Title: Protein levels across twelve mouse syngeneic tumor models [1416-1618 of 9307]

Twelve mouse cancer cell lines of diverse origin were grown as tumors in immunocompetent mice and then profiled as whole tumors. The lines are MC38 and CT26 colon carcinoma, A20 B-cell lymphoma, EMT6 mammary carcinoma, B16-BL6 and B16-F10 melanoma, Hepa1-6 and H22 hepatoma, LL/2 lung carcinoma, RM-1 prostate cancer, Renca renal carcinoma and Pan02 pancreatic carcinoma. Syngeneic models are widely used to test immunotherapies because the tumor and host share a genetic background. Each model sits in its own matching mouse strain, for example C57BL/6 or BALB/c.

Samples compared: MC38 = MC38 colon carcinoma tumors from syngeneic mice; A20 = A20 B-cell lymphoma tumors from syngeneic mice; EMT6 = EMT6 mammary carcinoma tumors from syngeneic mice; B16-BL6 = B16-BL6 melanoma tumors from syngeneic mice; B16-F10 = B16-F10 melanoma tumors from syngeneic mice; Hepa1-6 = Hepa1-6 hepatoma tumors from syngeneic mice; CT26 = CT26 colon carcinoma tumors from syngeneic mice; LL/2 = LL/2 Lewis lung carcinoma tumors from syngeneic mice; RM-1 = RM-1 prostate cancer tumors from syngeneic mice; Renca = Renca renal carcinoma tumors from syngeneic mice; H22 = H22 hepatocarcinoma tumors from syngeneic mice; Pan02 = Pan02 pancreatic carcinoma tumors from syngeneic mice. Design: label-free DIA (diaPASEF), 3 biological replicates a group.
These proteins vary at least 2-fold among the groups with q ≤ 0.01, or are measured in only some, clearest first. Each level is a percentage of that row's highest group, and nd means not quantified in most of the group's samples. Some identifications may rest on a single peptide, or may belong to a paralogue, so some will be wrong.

gene,protein_name,MC38,A20,EMT6,B16-BL6,B16-F10,Hepa1-6,CT26,LL/2,RM-1,Renca,H22,Pan02
Aco1,Cytoplasmic aconitate hydratase,62,18,35,24,15,100,35,54,38,97,98,61
Wipf1,WAS/WASL-interacting protein family member 1,36,100,50,10,12,73,60,33,44,21,87,33
Adk,Adenosine kinase,27,32,42,21,13,54,35,29,23,100,26,47
Parp4,Protein mono-ADP-ribosyltransferase PARP4,51,22,89,23,17,80,63,50,79,100,58,59
Shcbp1,SHC SH2 domain-binding protein 1,29,100,25,33,22,16,37,39,17,28,43,14
Dffa,DNA fragmentation factor subunit alpha,10,100,15,17,12,23,15,19,17,31,39,14
Rasa4,Ras GTPase-activating protein 4,48,38,100,14,9,19,38,47,45,55,30,57
Pdzd11,PDZ domain-containing protein 11,22,8,21,54,41,100,20,26,29,15,10,31
Tpst1,Protein-tyrosine sulfotransferase 1,41,65,32,100,57,10,27,18,29,18,20,26
Irs1,Insulin receptor substrate 1,29,nd,66,7,13,100,21,30,20,nd,14,72
Fau,Ubiquitin-like FUBI-ribosomal protein eS30 fusion protein,37,22,29,100,73,7,6,27,38,47,32,5
Aida,"Axin interactor, dorsalization-associated protein",39,32,71,17,12,86,100,89,72,29,35,86
Wdr54,WD repeat-containing protein 54,60,13,78,53,32,11,45,53,31,44,100,73
Aqp5,Aquaporin-5,nd,nd,100,nd,1,<1,1,2,nd,2,nd,9
H2-Q7,"H-2 class I histocompatibility antigen, Q7 alpha chain",100,24,41,6,12,39,18,66,31,8,15,50
Pear1,Platelet endothelial aggregation receptor 1,17,6,41,45,30,22,55,40,100,16,13,38
Q8R3Y5,Uncharacterized protein C19orf47 homolog,18,100,8,13,15,29,16,26,34,10,34,9
Dipk2a,Divergent protein kinase domain 2A,100,44,62,5,8,24,40,41,33,83,53,66
Vma12,Vacuolar ATPase assembly protein VMA12,36,40,17,53,100,13,27,27,27,43,20,10
Plcb1,"1-phosphatidylinositol 4,5-bisphosphate phosphodiesterase beta-1",14,12,64,18,16,41,89,14,14,64,18,100
Samhd1,Deoxynucleoside triphosphate triphosphohydrolase SAMHD1,60,69,88,17,12,100,74,83,60,49,88,97
Vangl2,Vang-like protein 2,14,7,nd,56,100,7,nd,5,4,8,nd,5
Dock6,Dedicator of cytokinesis protein 6,62,18,64,85,100,35,39,40,49,59,26,74
Als2,Alsin,50,17,42,100,76,20,31,34,15,62,27,33
Ppip5k2,Inositol hexakisphosphate and diphosphoinositol-pentakisphosphate kinase 2,38,50,26,24,18,100,24,32,19,29,37,30
Wipi1,WD repeat domain phosphoinositide-interacting protein 1,76,6,100,34,26,59,43,50,81,52,52,78
Mtdh,Protein LYRIC,20,11,35,94,100,28,29,11,71,42,47,15
Rock2,Rho-associated protein kinase 2,51,31,35,32,31,72,69,75,65,15,36,100
Siglec1,Sialoadhesin,86,4,72,20,18,20,100,79,41,48,29,68
Cd63,CD63 antigen,21,7,100,80,81,24,21,26,26,88,81,21
Stx17,Syntaxin-17,100,29,15,47,41,48,42,89,32,33,51,36
Stx18,Syntaxin-18,29,34,48,62,100,16,50,56,40,32,17,51
Serpinf2,Alpha-2-antiplasmin,9,11,63,37,30,27,23,8,18,27,100,27
Ms4a1,B-lymphocyte antigen CD20,nd,100,<1,<1,<1,nd,<1,<1,<1,<1,<1,nd
Eml3,Echinoderm microtubule-associated protein-like 3,50,49,43,15,15,100,39,41,33,25,63,59
Asah1,Acid ceramidase,99,16,33,71,67,100,38,56,47,16,31,82
Sipa1l1,Signal-induced proliferation-associated 1-like protein 1,19,15,61,27,34,18,74,33,44,100,44,73
Stard13,StAR-related lipid transfer protein 13,100,26,67,28,12,24,46,22,27,41,30,78
Pomk,Protein O-mannose kinase,23,14,16,74,100,13,16,25,8,17,8,21
Dhdh,"Trans-1,2-dihydrobenzene-1,2-diol dehydrogenase",14,69,15,6,6,30,8,14,7,100,30,30
Mtss1,Protein MTSS 1,23,82,92,16,13,49,26,34,41,100,48,73
Ahsg,Alpha-2-HS-glycoprotein,10,9,55,37,21,25,30,7,17,23,100,31
Arrb2,Beta-arrestin-2,100,76,89,18,16,39,57,88,35,76,59,97
F2,Prothrombin,11,17,98,100,64,45,37,10,33,23,85,36
Trim3,Tripartite motif-containing protein 3,54,16,73,32,34,63,62,42,52,95,50,100
Igfbp4,Insulin-like growth factor-binding protein 4,3,nd,34,15,19,96,13,100,3,2,78,12
Fut8,"Alpha-(1,6)-fucosyltransferase",14,22,31,19,28,19,74,100,34,85,27,49
Fgd3,"FYVE, RhoGEF and PH domain-containing protein 3",21,46,83,7,nd,45,22,21,25,81,68,100
Smpd2,Sphingomyelin phosphodiesterase 2,25,28,43,61,100,43,10,19,50,56,16,56
Ubtd1,Ubiquitin domain-containing protein 1,57,nd,45,33,53,19,47,100,34,33,5,45
Sqle,Squalene monooxygenase,17,20,32,69,100,18,29,26,14,22,17,13
Matn2,Matrilin-2,37,nd,22,6,5,5,5,9,8,2,5,100
Clec2d,C-type lectin domain family 2 member D,63,72,91,10,13,28,93,40,25,42,33,100
Tmem237,Transmembrane protein 237,33,17,31,71,100,11,98,37,29,38,41,31
Serping1,Plasma protease C1 inhibitor,8,21,77,35,17,46,24,7,23,32,100,42
Cdh1,Cadherin-1,4,nd,14,4,7,7,5,6,6,100,8,56
Mt1,Metallothionein-1,100,4,61,44,48,36,49,16,49,26,49,98
Cpe,Carboxypeptidase E,34,nd,25,100,98,41,40,22,67,6,5,36
Chchd6,MICOS complex subunit Mic25,17,15,17,69,100,13,47,36,21,37,18,17
Sec11c,Signal peptidase complex catalytic subunit SEC11C,21,85,31,100,84,13,25,27,22,24,27,21
Arf2,ADP-ribosylation factor 2,17,6,10,4,8,100,22,21,21,25,16,15
Atg7,Ubiquitin-like modifier-activating enzyme ATG7,27,20,39,32,24,100,41,20,19,66,37,45
Ptpre,Receptor-type tyrosine-protein phosphatase epsilon,75,16,93,18,16,98,77,48,79,37,48,100
Aprt,Adenine phosphoribosyltransferase,45,27,100,19,10,82,45,64,85,55,80,37
Acp6,Lysophosphatidic acid phosphatase type 6,59,31,10,42,51,63,65,52,100,71,63,60
Nbea,Neurobeachin,62,7,100,70,52,14,32,29,69,8,26,27
Sh3d19,SH3 domain-containing protein 19,12,nd,38,14,10,100,25,10,30,15,49,17
Plin4,Perilipin-4,4,5,4,5,5,7,3,3,5,100,8,7
Wwox,WW domain-containing oxidoreductase,28,32,34,69,91,26,100,98,27,13,17,65
Retreg1,Reticulophagy regulator 1,66,22,40,100,90,27,22,28,13,66,22,17
Slc37a2,Glucose-6-phosphate exchanger SLC37A2,37,13,100,90,66,8,33,20,12,21,45,51
Cmklr1,Chemerin-like receptor 1,63,30,45,6,9,31,34,59,14,41,34,100
Bid,BH3-interacting domain death agonist,62,100,68,44,14,53,57,22,14,76,41,50
Stx3,Syntaxin-3,37,24,56,9,36,41,32,30,16,100,32,26
Hk2,Hexokinase-2,19,13,32,100,62,40,24,29,27,63,51,18
Abcc4,ATP-binding cassette sub-family C member 4,49,61,14,63,100,33,97,90,82,66,33,57
Map3k20,Mitogen-activated protein kinase kinase kinase 20,41,15,100,42,33,69,29,36,85,49,59,70
Trps1,Zinc finger transcription factor Trps1,52,10,100,28,46,14,46,35,78,15,14,14
Lrrc15,Leucine-rich repeat-containing protein 15,9,nd,20,2,6,3,3,6,5,5,14,100
Rab7b,Ras-related protein Rab-7b,27,14,37,8,8,25,100,22,25,30,10,24
Ctbs,Di-N-acetylchitobiase,53,13,31,36,33,100,76,72,43,54,42,41
Col6a2,Collagen alpha-2(VI) chain,100,29,55,32,49,63,5,41,13,26,52,78
Msh3,DNA mismatch repair protein Msh3,27,100,13,28,27,31,29,36,25,15,33,17
Arpc1a,Actin-related protein 2/3 complex subunit 1A,23,64,29,100,59,65,23,17,26,36,38,65
Prune1,Exopolyphosphatase PRUNE1,22,13,35,30,24,100,13,43,45,30,45,36
Dtnb,Dystrobrevin beta,29,13,67,48,55,19,62,69,22,100,18,35
Cap1,Adenylyl cyclase-associated protein 1,51,41,100,26,16,73,53,46,56,60,66,72
Zfp57,Zinc finger protein 57,11,nd,8,nd,6,100,14,3,40,nd,17,19
Cdh13,Cadherin-13,10,11,23,22,24,19,100,25,12,15,22,89
Trim65,E3 ubiquitin-protein ligase TRIM65,57,22,28,14,13,100,16,58,38,70,37,58
Ifi203,Interferon-activable protein 203,23,17,63,9,12,20,100,44,50,66,30,28
Mettl15,12S rRNA N(4)-cytidine methyltransferase METTL15,39,67,38,82,100,15,79,45,99,73,9,46
Cdca3,Cell division cycle-associated protein 3,9,27,25,100,55,26,18,6,22,15,64,nd
Ftl1,Ferritin light chain 1,31,7,100,28,26,37,27,23,31,91,45,43
Dkk3,Dickkopf-related protein 3,nd,nd,8,71,100,5,nd,3,nd,nd,6,6
Fut11,GDP-fucose protein O-fucosyltransferase 4,39,31,100,17,60,17,51,15,41,87,37,89
Gnaz,Guanine nucleotide-binding protein G(z) subunit alpha,7,100,7,9,12,nd,5,4,nd,nd,2,4
Abca2,ATP-binding cassette sub-family A member 2,33,11,18,70,85,12,74,100,14,39,15,46
Hmga1,High mobility group protein HMG-I/HMG-Y,36,12,20,7,12,8,100,39,39,74,12,8
Dok2,Docking protein 2,57,18,55,11,13,73,38,100,40,55,47,31
Arhgef12,Rho guanine nucleotide exchange factor 12,35,21,35,100,93,49,36,32,53,63,18,68
Msrb2,"Methionine-R-sulfoxide reductase B2, mitochondrial",52,9,19,100,91,41,6,44,47,11,20,35
Cmas,N-acylneuraminate cytidylyltransferase,18,38,25,22,33,100,11,18,27,12,32,20
Kif21b,Kinesin-like protein KIF21B,14,40,39,72,100,24,15,16,27,87,21,43
Septin6,Septin-6,68,100,54,23,13,20,41,50,58,12,49,60
Coq8a,"Atypical kinase COQ8A, mitochondrial",5,26,8,74,100,10,8,10,5,6,12,33
Msmo1,Methylsterol monooxygenase 1,30,21,57,97,100,15,56,28,22,37,20,14
Heatr5a,HEAT repeat-containing protein 5A,90,19,82,44,34,85,51,100,85,58,88,83
Olfml2b,Olfactomedin-like protein 2B,72,8,71,7,14,53,41,15,23,20,63,100
Map4k5,Mitogen-activated protein kinase kinase kinase kinase 5,36,15,48,45,43,27,20,60,100,20,57,43
Adarb1,Double-stranded RNA-specific editase 1,61,8,85,21,25,16,21,100,64,71,22,50
Cfh,Complement factor H,13,8,100,33,18,44,24,13,42,21,90,48
Ank2,Ankyrin-2,100,8,8,82,96,72,10,17,10,55,13,11
Nmnat3,Nicotinamide/nicotinic acid mononucleotide adenylyltransferase 3,21,69,49,43,59,100,12,86,56,68,41,99
Fez2,Fasciculation and elongation protein zeta-2,71,15,67,42,32,82,60,77,86,53,100,65
Iah1,Isoamyl acetate-hydrolyzing esterase 1 homolog,52,33,22,27,36,38,15,40,41,86,20,100
Panx1,Pannexin-1,36,100,25,66,81,13,14,31,24,10,52,41
Gas2l3,GAS2-like protein 3,39,19,23,99,100,10,43,27,12,35,32,14
Nagpa,N-acetylglucosamine-1-phosphodiester alpha-N-acetylglucosaminidase,55,20,29,50,47,11,21,45,14,100,36,23
Arhgap30,Rho GTPase-activating protein 30,29,100,25,84,95,20,18,58,14,20,23,37
Ahdc1,Transcription factor Gibbin,15,11,82,40,46,69,40,58,74,40,100,51
Psme1,Proteasome activator complex subunit 1,49,100,95,19,12,63,73,50,68,41,79,100
Smpdl3a,Cyclic GMP-AMP phosphodiesterase SMPDL3A,19,16,21,99,100,19,10,20,11,11,26,27
Jam3,Junctional adhesion molecule C,25,6,10,77,100,7,3,19,7,6,8,10
Rigi,Antiviral innate immune response receptor RIG-I,76,11,71,23,16,69,52,43,100,44,88,76
Sumf1,Formylglycine-generating enzyme,94,15,52,100,97,44,43,45,36,92,63,59
Htatip2,Protein HTATIP2,100,26,54,40,56,25,41,31,27,71,14,31
Spon1,Spondin-1,11,6,43,6,6,15,7,6,19,19,30,100
Akt3,RAC-gamma serine/threonine-protein kinase,32,30,50,43,29,71,67,46,74,9,59,100
Tspan13,Tetraspanin-13,12,98,24,82,100,11,9,16,9,11,13,18
Gcat,"2-amino-3-ketobutyrate coenzyme A ligase, mitochondrial",67,81,46,47,59,16,100,73,20,88,65,15
Dop1b,Protein DOP1B,56,15,37,20,13,27,40,61,35,100,45,60
Sash3,SAM and SH3 domain-containing protein 3,53,100,47,9,10,49,31,50,24,34,49,75
Ly86,Lymphocyte antigen 86,80,100,38,18,11,24,24,36,7,32,32,64
Arvcf,Splicing regulator ARVCF,14,9,9,39,28,11,10,9,6,100,11,18
Pcbp3,Poly(rC)-binding protein 3,3,nd,4,3,nd,4,3,3,100,3,3,7
Spg21,Maspardin,50,24,23,100,87,22,28,30,23,37,20,32
Eea1,Early endosome antigen 1,57,17,61,41,19,96,100,61,59,51,55,80
Gnpda1,Glucosamine-6-phosphate deaminase 1,29,14,20,52,25,21,22,33,15,59,100,34
Irf1,Interferon regulatory factor 1,25,100,16,9,6,25,20,23,17,4,32,23
Pdcd4,Programmed cell death protein 4,11,66,35,17,18,100,16,48,44,11,24,47
Pofut2,GDP-fucose protein O-fucosyltransferase 2,80,14,69,100,72,47,35,37,54,67,41,63
Hgfac,Hepatocyte growth factor activator serine protease,9,11,46,30,15,66,20,9,14,34,100,34
Ephb2,Ephrin type-B receptor 2,13,nd,97,34,15,23,100,7,9,nd,12,89
Itgb2,Integrin beta-2,49,54,100,9,9,25,50,56,31,35,94,55
Csad,Cysteine sulfinic acid decarboxylase,13,10,26,60,45,19,17,19,21,28,20,100
Trpv2,Transient receptor potential cation channel subfamily V member 2,67,78,56,88,100,16,24,80,13,36,24,40
Uchl3,Ubiquitin carboxyl-terminal hydrolase isozyme L3,16,100,25,19,12,27,22,25,19,24,56,22
Rras,Ras-related protein R-Ras,34,22,50,13,16,57,100,32,32,34,25,45
Grb2,Growth factor receptor-bound protein 2,38,100,32,15,14,31,21,25,35,25,32,42
Oxct1,"Succinyl-CoA:3-ketoacid coenzyme A transferase 1, mitochondrial",23,33,24,96,100,20,26,26,14,67,31,24
Myo18a,Unconventional myosin-XVIIIa,21,33,31,24,17,100,22,29,45,34,60,46
Adam12,Disintegrin and metalloproteinase domain-containing protein 12,5,4,19,54,100,8,5,9,nd,6,6,14
Gss,Glutathione synthetase,25,17,34,22,16,82,30,25,59,100,53,35
Nop10,H/ACA ribonucleoprotein complex subunit 3,48,100,28,22,28,48,48,55,45,12,25,22
C5,Complement C5,9,9,75,30,15,33,24,9,32,27,100,37
Dennd2b,DENN domain-containing protein 2B,43,11,100,43,54,26,36,26,60,64,15,64
Yif1b,Protein YIF1B,45,32,44,55,100,11,62,31,40,32,26,37
Dync1li2,Cytoplasmic dynein 1 light intermediate chain 2,36,16,69,21,20,50,46,27,24,100,32,47
Endog,"Endonuclease G, mitochondrial",25,66,40,100,76,62,15,26,36,70,48,64
Cebpb,CCAAT/enhancer-binding protein beta,52,29,65,10,11,20,57,54,57,100,43,51
Msr1,Macrophage scavenger receptor types I and II,44,17,100,10,8,16,76,63,26,61,49,32
C8b,Complement component C8 beta chain,10,11,63,34,15,34,22,8,32,15,100,34
Rcc2,Protein RCC2,37,100,27,27,31,20,41,28,21,24,28,19
Pde8a,"High affinity cAMP-specific and IBMX-insensitive 3',5'-cyclic phosphodiesterase 8A",9,8,18,7,18,12,10,12,8,100,11,20
Ero1b,ERO1-like protein beta,28,100,28,17,24,15,28,33,19,24,74,23
Prg2,Bone marrow proteoglycan,31,23,8,1,8,100,4,10,5,4,21,22
C8a,Complement component C8 alpha chain,11,12,71,34,16,38,26,9,34,16,100,39
Maff,Transcription factor MafF,40,7,16,22,12,26,48,25,54,25,100,8
Itih4,"Inter alpha-trypsin inhibitor, heavy chain 4",11,7,73,32,15,34,24,13,71,30,100,47
Atp23,Mitochondrial inner membrane protease ATP23 homolog,14,100,14,6,5,29,40,6,10,27,6,7
Tom1,Target of Myb1 membrane trafficking protein,37,21,34,96,100,23,29,27,21,98,39,36
Iqgap1,Ras GTPase-activating-like protein IQGAP1,62,32,62,25,18,100,56,35,39,45,77,68
Dkc1,H/ACA ribonucleoprotein complex subunit DKC1,59,100,32,34,40,44,52,60,51,14,25,23
Lyrm7,Complex III assembly factor LYRM7,21,59,15,95,78,13,42,74,24,23,100,26
Rras2,Ras-related protein R-Ras2,72,36,62,15,21,78,46,22,15,58,100,77
Glmp,Glycosylated lysosomal membrane protein,42,9,48,71,100,26,45,48,52,63,59,31
Alox15,Polyunsaturated fatty acid lipoxygenase ALOX15,15,11,6,6,5,100,4,5,2,12,40,13
Arl2bp,ADP-ribosylation factor-like protein 2-binding protein,64,20,100,64,56,100,14,59,56,20,50,62
Ehd2,EH domain-containing protein 2,28,15,39,12,14,27,100,55,32,25,86,50
Mfge8,Lactadherin,28,31,28,35,48,63,25,12,71,39,100,22
Mtmr12,Myotubularin-related protein 12,72,53,57,35,18,83,57,36,38,100,86,58
Phykpl,5-phosphohydroxy-L-lysine phospho-lyase,12,32,23,54,19,100,17,18,66,12,19,29
Rusf1,RUS family member 1,51,16,31,86,100,20,48,24,25,30,13,33
Dlg3,Disks large homolog 3,8,7,50,8,21,36,18,11,99,100,12,54
C2,Complement C2,11,12,25,100,98,32,12,10,17,51,59,28
Sytl2,Synaptotagmin-like protein 2,8,nd,nd,99,100,5,13,nd,nd,10,<1,2
Trim25,E3 ubiquitin/ISG15 ligase TRIM25,43,54,64,21,19,100,43,47,82,100,83,58
Tut4,Terminal uridylyltransferase 4,43,100,34,49,62,90,17,32,79,17,46,41
Atrx,Transcriptional regulator ATRX,19,36,28,79,100,42,33,42,45,26,87,29
Pros1,Vitamin K-dependent protein S,11,12,73,99,65,50,29,14,43,55,100,29
Ppox,Protoporphyrinogen oxidase,22,35,25,39,49,100,43,79,58,53,14,66
Mcpt2,Mast cell protease 2,10,nd,12,nd,nd,74,1,nd,nd,nd,10,100
Abca7,ATP-binding cassette sub-family A member 7,13,12,16,100,49,11,33,28,14,21,25,20
Cd9,CD9 antigen,10,6,46,19,16,40,96,24,16,25,100,18
Evi2a,Protein EVI2A,48,33,100,5,13,21,55,24,80,26,71,46
Tssc4,U5 small nuclear ribonucleoprotein TSSC4,37,61,30,46,51,57,72,17,100,31,10,33
Oxsm,"3-oxoacyl-[acyl-carrier-protein] synthase, mitochondrial",36,34,15,36,41,100,42,55,39,98,37,53
Gmds,"GDP-mannose 4,6 dehydratase",17,27,62,48,34,90,60,100,25,58,54,53
Dpysl4,Dihydropyrimidinase-related protein 4,34,14,43,19,18,23,57,52,43,47,33,100
Fv4,Retrovirus-related Env polyprotein from Fv-4 locus,20,29,3,60,100,nd,37,60,nd,9,16,23
Emilin2,EMILIN-2,20,28,100,13,15,29,28,100,68,25,43,57
Tapbp,Tapasin,68,94,96,7,10,32,100,58,60,83,27,42